Polar metabolites in mouse cortex and hippocampus at baseline, after LPS, and after sleep-deprivation rebound

Mouse cortex and hippocampus were collected in the middle of the light (rest) phase under three conditions. Undisturbed baseline mice were compared with mice given a low dose of bacterial lipopolysaccharide (LPS) two hours earlier, which triggers an inflammatory response and sickness sleep. A third group was kept awake by gentle handling for four hours and then allowed two hours of recovery sleep. Polar metabolites were extracted in cold methanol and measured by HILIC LC-MS in positive ion mode.

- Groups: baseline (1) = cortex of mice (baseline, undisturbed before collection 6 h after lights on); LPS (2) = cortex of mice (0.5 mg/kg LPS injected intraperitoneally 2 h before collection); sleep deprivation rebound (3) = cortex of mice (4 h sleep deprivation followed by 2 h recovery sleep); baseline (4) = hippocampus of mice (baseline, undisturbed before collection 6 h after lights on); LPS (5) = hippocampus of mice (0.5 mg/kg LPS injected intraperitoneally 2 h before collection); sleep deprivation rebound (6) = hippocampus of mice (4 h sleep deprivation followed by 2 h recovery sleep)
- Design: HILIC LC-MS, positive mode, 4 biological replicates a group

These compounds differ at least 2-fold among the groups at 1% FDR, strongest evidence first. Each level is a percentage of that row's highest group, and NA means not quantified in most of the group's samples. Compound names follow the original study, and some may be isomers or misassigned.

- Dopamine: baseline (1) = 65, LPS (2) = 69, sleep deprivation rebound (3) = 100, baseline (4) = 16, LPS (5) = 4, sleep deprivation rebound (6) = 2
- 1-Methylnicotinamide: baseline (1) = 41, LPS (2) = 33, sleep deprivation rebound (3) = 44, baseline (4) = 100, LPS (5) = 70, sleep deprivation rebound (6) = 84
- Glucosamine: baseline (1) = 100, LPS (2) = 48, sleep deprivation rebound (3) = 96, baseline (4) = 34, LPS (5) = 40, sleep deprivation rebound (6) = 51
- Methionine sulfoxide: baseline (1) = 70, LPS (2) = 47, sleep deprivation rebound (3) = 89, baseline (4) = 76, LPS (5) = 56, sleep deprivation rebound (6) = 100
- N-Acetylaspartylglutamic acid: baseline (1) = 49, LPS (2) = 49, sleep deprivation rebound (3) = 61, baseline (4) = 100, LPS (5) = 74, sleep deprivation rebound (6) = 87

Dopamine is far higher in cortex than in hippocampus in every condition. Because the striatum is very rich in dopamine, some of this difference may come from striatal tissue included in the cortical dissections. 1-Methylnicotinamide and N-acetylaspartylglutamic acid are both higher in hippocampus than in cortex, and both peak in baseline hippocampus.